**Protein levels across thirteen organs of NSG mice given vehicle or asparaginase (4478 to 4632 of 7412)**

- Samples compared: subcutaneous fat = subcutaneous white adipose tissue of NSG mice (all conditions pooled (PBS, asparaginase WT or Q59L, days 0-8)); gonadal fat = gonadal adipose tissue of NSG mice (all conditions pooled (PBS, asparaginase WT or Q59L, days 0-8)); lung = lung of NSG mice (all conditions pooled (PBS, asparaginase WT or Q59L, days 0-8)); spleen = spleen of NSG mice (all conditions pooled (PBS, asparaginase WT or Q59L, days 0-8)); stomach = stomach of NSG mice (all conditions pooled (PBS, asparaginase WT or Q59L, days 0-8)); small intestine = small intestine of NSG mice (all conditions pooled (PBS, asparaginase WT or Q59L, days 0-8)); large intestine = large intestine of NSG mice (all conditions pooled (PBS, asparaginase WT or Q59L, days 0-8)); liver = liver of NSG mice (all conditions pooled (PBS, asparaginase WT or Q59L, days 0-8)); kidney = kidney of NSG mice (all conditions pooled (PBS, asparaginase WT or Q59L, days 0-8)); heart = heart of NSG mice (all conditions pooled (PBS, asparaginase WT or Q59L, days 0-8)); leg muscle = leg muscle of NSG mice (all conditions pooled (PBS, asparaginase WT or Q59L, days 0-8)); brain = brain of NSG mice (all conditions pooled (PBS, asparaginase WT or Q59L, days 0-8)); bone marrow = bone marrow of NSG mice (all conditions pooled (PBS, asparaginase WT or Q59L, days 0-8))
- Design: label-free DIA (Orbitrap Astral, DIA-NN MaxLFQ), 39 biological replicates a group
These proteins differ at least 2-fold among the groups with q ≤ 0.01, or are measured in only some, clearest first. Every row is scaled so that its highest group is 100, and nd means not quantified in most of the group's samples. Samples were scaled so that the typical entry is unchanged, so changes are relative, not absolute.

gene,name,subcutaneous fat,gonadal fat,lung,spleen,stomach,small intestine,large intestine,liver,kidney,heart,leg muscle,brain,bone marrow
Uba3,NEDD8-activating enzyme E1 catalytic subunit,57,57,61,43,59,38,53,29,38,73,82,100,39
Ppp1r18,Phostensin,100,87,88,88,65,nd,66,65,66,59,71,29,70
Ifi204,Interferon-activable protein 204,100,81,49,95,29,59,29,33,31,56,44,nd,72
Pkp3,Plakophilin-3,nd,nd,29,nd,100,98,70,nd,37,nd,nd,nd,nd
Ptpn12,Tyrosine-protein phosphatase non-receptor type 12,58,55,100,79,40,67,48,53,43,44,nd,29,75
Hnrnph2,Heterogeneous nuclear ribonucleoprotein H2,64,60,79,77,52,33,65,29,70,48,32,100,56
Vipas39,Spermatogenesis-defective protein 39 homolog,36,29,63,55,50,68,37,nd,42,nd,nd,100,43
Arhgap6,Rho GTPase-activating protein 6,nd,29,100,76,50,37,39,nd,35,nd,nd,37,56
Slc20a2,Sodium-dependent phosphate transporter 2,nd,38,nd,38,nd,nd,29,56,nd,93,nd,100,nd
Pofut1,GDP-fucose protein O-fucosyltransferase 1,54,65,60,87,50,86,68,44,47,55,nd,29,100
Nip7,60S ribosome subunit biogenesis protein NIP7 homolog,29,31,40,100,38,nd,45,55,nd,nd,nd,33,87
Slc30a9,"Proton-coupled zinc antiporter SLC30A9, mitochondrial",36,32,37,36,43,33,29,nd,50,97,40,100,32
Traf2,TNF receptor-associated factor 2,nd,nd,73,89,33,100,70,nd,nd,nd,nd,26,98
Ctps1,CTP synthase 1,45,58,86,100,60,38,58,29,48,53,39,67,99
Rin1,Ras and Rab interactor 1,nd,nd,19,nd,18,nd,nd,nd,nd,nd,nd,100,nd
Garre1,Granule associated Rac and RHOG effector 1,29,31,56,37,42,nd,48,nd,35,nd,nd,100,32
Vps52,Vacuolar protein sorting-associated protein 52 homolog,41,48,65,58,48,38,45,27,49,52,nd,100,52
Cers2,Ceramide synthase 2,59,50,83,90,57,90,44,100,50,nd,nd,29,90
Cd38,ADP-ribosyl cyclase/cyclic ADP-ribose hydrolase 1,87,69,59,100,29,44,73,37,nd,96,nd,65,48
Ahsa1,Activator of 90 kDa heat shock protein ATPase homolog 1,47,46,56,81,54,66,48,66,51,29,35,100,93
Gpkow,G-patch domain and KOW motifs-containing protein,44,39,47,66,48,100,53,66,55,29,nd,31,68
Kin,DNA/RNA-binding protein KIN17,31,29,44,80,45,87,65,51,57,nd,nd,29,100
Usp25,Ubiquitin carboxyl-terminal hydrolase 25,39,42,55,99,50,49,29,36,36,nd,59,46,100
Tbl3,Transducin beta-like protein 3,40,38,33,51,43,100,44,58,47,nd,nd,29,69
Itgav,Integrin alpha-V,46,45,68,48,100,66,74,32,48,29,35,77,31
Parp9,Protein mono-ADP-ribosyltransferase PARP9,67,61,70,82,52,100,74,70,29,nd,nd,nd,67
Slc6a6,Sodium- and chloride-dependent taurine transporter,nd,nd,nd,nd,nd,44,28,nd,100,nd,nd,34,nd
Borcs5,BLOC-1-related complex subunit 5,38,45,48,47,49,nd,43,29,nd,70,100,78,nd
Dnaja2,DnaJ homolog subfamily A member 2,61,68,45,29,57,100,70,84,56,99,90,79,34
Rbms2,"RNA-binding motif, single-stranded-interacting protein 2",100,99,73,44,35,36,36,30,29,51,nd,nd,nd
Pex1,Peroxisomal ATPase PEX1,64,81,48,50,36,39,29,100,73,nd,nd,44,56
Mrps21,Small ribosomal subunit protein bS21m,51,55,29,39,79,nd,77,90,82,100,nd,57,49
Poldip2,Polymerase delta-interacting protein 2,61,70,29,39,51,60,40,100,98,83,49,43,41
Gopc,Golgi-associated PDZ and coiled-coil motif-containing protein,34,31,29,30,45,65,96,71,100,47,32,34,32
Gatad2a,Transcriptional repressor p66 alpha,39,39,68,91,74,55,70,66,60,29,nd,29,100
Bzw2,eIF5-mimic protein 1,42,41,29,73,73,80,52,30,34,100,60,31,73
Gars1,Glycine--tRNA ligase,55,61,29,59,49,72,69,32,42,51,100,52,59
Pals1,Protein PALS1,30,30,100,nd,29,65,33,39,73,nd,nd,41,nd
Pcdhga11,Protocadherin gamma A11,nd,nd,36,29,58,nd,51,nd,nd,nd,nd,100,nd
Uba1,Ubiquitin-like modifier-activating enzyme 1,59,64,54,65,54,29,58,43,39,47,57,100,75
Rab24,Ras-related protein Rab-24,64,58,46,nd,50,nd,29,nd,57,nd,nd,100,58
Hace1,E3 ubiquitin-protein ligase HACE1,nd,nd,64,58,40,nd,29,nd,nd,nd,nd,100,53
Rrp9,U3 small nucleolar RNA-interacting protein 2,38,44,48,35,56,100,59,68,50,39,nd,29,57
Cct8,T-complex protein 1 subunit theta,53,64,71,80,68,54,56,57,55,34,29,90,100
Rab11fip2,Rab11 family-interacting protein 2,nd,17,nd,nd,nd,nd,nd,nd,nd,nd,nd,100,nd
Armc6,Armadillo repeat-containing protein 6,35,35,35,49,34,nd,30,36,29,nd,39,100,46
Sh3kbp1,SH3 domain-containing kinase-binding protein 1,97,78,40,65,38,36,38,29,31,80,68,100,86
Ncl,Nucleolin,41,45,29,77,39,83,61,95,67,32,40,32,100
Dock10,Dedicator of cytokinesis protein 10,29,29,49,100,nd,nd,nd,46,nd,nd,nd,45,83
Tomm40,Mitochondrial import receptor subunit TOM40 homolog,63,60,36,66,82,98,45,33,48,100,29,64,53
Golga1,Golgin subfamily A member 1,42,46,35,39,63,100,70,67,71,52,56,50,29
Mtap,S-methyl-5'-thioadenosine phosphorylase,73,68,59,59,100,34,72,76,59,82,35,29,30
Mlh1,DNA mismatch repair protein Mlh1,nd,36,nd,94,40,nd,37,46,nd,nd,nd,29,100
Ptdss1,Phosphatidylserine synthase 1,36,29,61,51,70,nd,52,nd,nd,nd,nd,100,44
Pum3,Pumilio homolog 3,46,45,56,87,48,77,52,70,48,nd,nd,29,100
Erp44,Endoplasmic reticulum resident protein 44,69,67,46,37,72,100,78,87,64,29,65,37,41
Hnrnpdl,Heterogeneous nuclear ribonucleoprotein D-like,49,44,38,59,29,50,39,38,40,52,84,100,65
Rnf11,RING finger protein 11,82,94,43,nd,29,nd,nd,nd,nd,nd,nd,100,nd
Mtrf1l,"Peptide chain release factor 1-like, mitochondrial",44,36,29,nd,49,60,42,46,78,100,nd,34,nd
Srgap2,SLIT-ROBO Rho GTPase-activating protein 2,44,44,77,54,38,nd,29,36,30,43,nd,100,58
Polr1c,DNA-directed RNA polymerases I and III subunit RPAC1,61,75,29,79,54,100,55,57,41,nd,45,46,89
Ddx3x,ATP-dependent RNA helicase DDX3X,44,49,82,76,96,34,80,52,64,29,50,63,100
Cpne1,Copine-1,80,90,100,92,50,32,37,29,45,42,58,56,91
Epha2,Ephrin type-A receptor 2,29,32,100,57,61,nd,37,nd,nd,nd,nd,nd,nd
Plcb2,"1-phosphatidylinositol 4,5-bisphosphate phosphodiesterase beta-2",nd,nd,27,37,nd,nd,nd,nd,nd,nd,nd,nd,100
Q9D937,Uncharacterized protein C11orf98 homolog,36,49,72,100,33,56,47,44,45,39,nd,29,89
Sepsecs,O-phosphoseryl-tRNA(Sec) selenium transferase,59,56,43,33,49,100,65,90,86,44,53,29,34
Anxa8,Annexin A8,100,71,41,nd,80,nd,42,nd,nd,nd,50,nd,26
Slc25a17,Peroxisomal membrane protein PMP34,61,61,57,38,33,71,29,63,100,nd,nd,33,40
Sike1,Suppressor of IKBKE 1,68,63,54,nd,48,91,54,nd,84,100,nd,59,26
Eml4,Echinoderm microtubule-associated protein-like 4,30,30,54,55,53,100,83,51,36,nd,nd,45,65
Vps35,Vacuolar protein sorting-associated protein 35,68,78,67,56,47,30,58,46,56,99,37,100,52
Surf6,Surfeit locus protein 6,30,46,51,45,35,71,47,100,77,51,nd,34,nd
Pycr1,"Pyrroline-5-carboxylate reductase 1, mitochondrial",nd,nd,nd,nd,88,46,100,nd,nd,nd,nd,nd,30
Tmem160,Transmembrane protein 160,52,45,41,99,48,nd,30,65,35,72,nd,46,100
Psmg2,Proteasome assembly chaperone 2,38,44,41,80,52,63,47,30,40,35,nd,36,100
Synj2bp,Synaptojanin-2-binding protein,50,45,70,30,58,30,64,95,58,69,56,100,36
Nbeal1,Neurobeachin like 1,50,44,100,39,80,55,62,nd,55,nd,nd,30,41
Rfesd,Rieske domain-containing protein,nd,56,40,92,30,nd,nd,50,84,92,nd,37,100
Cmtr1,Cap-specific mRNA (nucleoside-2'-O-)-methyltransferase 1,46,43,67,100,55,69,63,40,39,30,nd,59,98
Mocos,Molybdenum cofactor sulfurase,30,36,38,nd,46,92,32,100,40,nd,nd,nd,69
Chmp3,Charged multivesicular body protein 3,94,89,30,90,100,58,97,88,68,81,50,73,86
Atp6ap2,Renin receptor,33,34,65,30,85,48,100,nd,94,nd,nd,93,40
Appl1,DCC-interacting protein 13-alpha,63,61,83,51,45,32,48,34,47,47,51,100,30
Grb2,Growth factor receptor-bound protein 2,52,42,45,54,31,30,46,43,32,73,96,100,57
Hnrnpll,Heterogeneous nuclear ribonucleoprotein L-like,40,43,75,100,60,65,71,50,52,30,33,80,96
Slc7a6os,Probable RNA polymerase II nuclear localization protein SLC7A6OS,36,44,30,53,34,63,36,100,56,35,46,43,46
Ppp5c,Serine/threonine-protein phosphatase 5,33,34,36,35,40,62,44,30,50,93,77,100,38
Arhgef12,Rho guanine nucleotide exchange factor 12,45,45,100,44,44,37,33,59,51,32,34,63,30
Mrps35,Small ribosomal subunit protein mS35,37,48,nd,30,59,69,55,73,67,100,76,50,35
Rbmx,"RNA-binding motif protein, X chromosome",55,52,61,54,37,42,63,100,64,46,30,78,76
Agpat5,1-acyl-sn-glycerol-3-phosphate acyltransferase epsilon,nd,33,68,55,48,78,54,33,30,49,nd,100,54
Hnrnpa2b1,Heterogeneous nuclear ribonucleoproteins A2/B1,69,63,58,66,45,58,76,100,83,46,30,49,77
Ankzf1,tRNA endonuclease ANKZF1,58,50,41,52,50,nd,51,100,nd,66,nd,24,70
Dst,Dystonin,55,54,52,38,54,33,40,30,42,47,67,100,30
Rcbtb2,RCC1 and BTB domain-containing protein 2,77,100,40,47,45,45,45,44,nd,nd,nd,30,31
Tom1,Target of Myb1 membrane trafficking protein,51,43,35,30,31,nd,38,35,48,100,56,50,37
Atxn2,Ataxin-2,54,56,44,31,50,95,49,97,93,100,73,96,30
Rmc1,Regulator of MON1-CCZ1 complex,51,53,61,67,75,30,63,41,45,46,nd,100,69
Unc13a,Protein unc-13 homolog A,nd,nd,14,nd,21,nd,nd,nd,nd,nd,nd,100,nd
Txndc12,Thioredoxin domain-containing protein 12,100,95,39,30,54,87,94,98,68,54,55,37,38
Golgb1,Golgin B1,47,49,42,42,61,66,100,72,71,32,45,30,35
Ephb3,Ephrin type-B receptor 3,nd,nd,85,30,93,66,97,nd,nd,60,nd,100,nd
Daam1,Disheveled-associated activator of morphogenesis 1,45,37,100,68,51,30,42,33,37,53,nd,67,59
Itpkb,Kinase,53,46,100,50,49,36,62,30,53,60,59,50,43
Smndc1,Survival of motor neuron-related-splicing factor 30,83,71,59,44,57,74,87,94,100,30,38,53,45
Dennd1b,DENN domain-containing protein 1B,36,29,33,24,nd,100,50,30,60,nd,nd,nd,21
Golim4,Golgi integral membrane protein 4,52,52,58,63,59,86,74,100,30,41,nd,30,82
Pdgfrb,Platelet-derived growth factor receptor beta,54,41,69,100,38,44,36,nd,36,41,nd,30,49
Plbd2,Putative phospholipase B-like 2,93,100,37,55,30,30,36,84,49,39,62,56,45
Dtnbp1,Dysbindin,85,87,51,55,34,nd,31,100,58,60,nd,30,nd
Cdan1,Codanin-1,nd,nd,36,100,nd,nd,nd,nd,nd,nd,nd,30,100
Mtdh,Protein LYRIC,60,61,88,50,70,65,69,100,83,30,65,66,47
Setdb1,Histone-lysine N-methyltransferase SETDB1,31,nd,36,66,38,nd,35,nd,nd,nd,nd,29,100
Nrbp1,Nuclear receptor-binding protein,46,45,44,93,42,42,42,30,31,31,34,87,100
Stxbp3,Syntaxin-binding protein 3,82,100,92,71,65,72,68,30,53,45,67,66,59
Wdr48,WD repeat-containing protein 48,45,47,61,42,42,43,46,30,43,33,nd,100,42
Nvl,Nuclear valosin-containing protein-like,30,31,43,100,49,65,48,64,48,nd,nd,31,98
Npm1,Nucleophosmin,43,38,39,60,49,100,70,77,94,30,43,38,74
Kif1c,Kinesin-like protein KIF1C,74,85,78,41,92,71,70,63,45,53,100,70,30
Snx15,Sorting nexin-15,47,57,30,53,34,nd,36,67,61,71,49,100,49
Mrpl2,Large ribosomal subunit protein uL2m,30,37,nd,42,43,77,51,39,53,100,46,40,47
Sec22b,Vesicle-trafficking protein SEC22b,90,100,95,73,88,54,68,64,46,30,43,93,58
Akt1,RAC-alpha serine/threonine-protein kinase,64,58,77,100,71,59,56,33,30,45,nd,90,96
Usp10,Ubiquitin carboxyl-terminal hydrolase 10,36,41,48,78,77,59,45,100,87,30,34,57,71
Glod4,Glyoxalase domain-containing protein 4,59,67,49,39,51,30,49,44,82,100,59,72,34
Tmem119,Transmembrane protein 119,34,37,100,29,34,nd,53,nd,nd,nd,nd,33,nd
Zfand1,AN1-type zinc finger protein 1,37,46,30,56,65,nd,54,67,50,100,nd,47,52
Ppip5k1,Inositol hexakisphosphate and diphosphoinositol-pentakisphosphate kinase 1,48,38,30,nd,42,49,38,nd,nd,nd,nd,100,28
Fgr,Tyrosine-protein kinase Fgr,nd,nd,30,100,nd,nd,nd,nd,nd,nd,nd,nd,85
Rps6kb2,Ribosomal protein S6 kinase beta-2,38,49,41,92,41,nd,30,55,38,nd,81,nd,100
Gprc5c,G-protein coupled receptor family C group 5 member C,27,nd,nd,nd,nd,nd,nd,59,100,nd,37,nd,nd
Pira12,Paired-Ig-like receptor A12,30,nd,nd,100,nd,nd,nd,nd,nd,nd,nd,nd,63
Aida,"Axin interactor, dorsalization-associated protein",65,64,61,43,37,nd,32,nd,30,90,nd,100,40
Ythdf2,YTH domain-containing family protein 2,46,43,65,49,56,94,55,100,32,30,nd,50,33
Slc12a7,Solute carrier family 12 member 7,41,31,30,41,100,79,60,32,88,84,nd,41,30
Yif1b,Protein YIF1B,58,57,100,75,46,nd,36,38,37,30,47,85,67
Ints2,Integrator complex subunit 2,nd,nd,61,88,57,65,55,nd,nd,nd,nd,25,100
Rapgef4,Rap guanine nucleotide exchange factor 4,nd,nd,28,nd,nd,nd,nd,32,22,nd,nd,100,nd
Plekha5,"Pleckstrin homology domain containing, family A member 5",32,31,67,30,60,89,100,80,61,43,nd,79,nd
Ppid,Peptidyl-prolyl cis-trans isomerase D,44,40,47,54,44,72,51,64,30,65,52,100,51
Znfx1,NFX1-type zinc finger-containing protein 1,42,40,59,66,49,100,40,48,45,30,nd,44,59
Tomm34,Mitochondrial import receptor subunit TOM34,41,30,55,98,53,76,43,31,30,36,41,100,75
Zfpm1,Zinc finger protein ZFPM1,nd,nd,nd,93,24,nd,nd,32,nd,nd,nd,30,100
Slu7,Pre-mRNA-splicing factor SLU7,nd,nd,40,35,nd,100,48,64,59,nd,nd,28,32
Miga2,Mitoguardin 2,78,75,36,30,70,nd,33,50,30,58,nd,100,nd
As3mt,Arsenite methyltransferase,39,41,51,44,33,67,74,66,100,55,44,30,48
Srpra,Signal recognition particle receptor subunit alpha,47,46,83,64,100,68,52,98,51,30,50,32,62
Dnajc7,DnaJ homolog subfamily C member 7,30,39,33,58,35,100,42,37,31,36,53,54,48
Tmpo,"Lamina-associated polypeptide 2, isoforms alpha/zeta",57,53,100,66,71,55,86,76,63,30,54,33,75
Tspan14,Tetraspanin-14,74,49,83,78,42,nd,30,nd,72,nd,nd,31,100
Rnasel,2-5A-dependent ribonuclease,55,50,40,79,34,95,100,nd,nd,nd,nd,30,64
Hikeshi,Protein Hikeshi,41,43,48,37,57,30,47,40,44,45,83,100,40
Ubxn4,UBX domain-containing protein 4,36,39,33,32,50,nd,30,100,41,31,nd,30,39
Phactr2,Phosphatase and actin regulator,31,30,67,31,nd,nd,31,nd,100,51,nd,73,40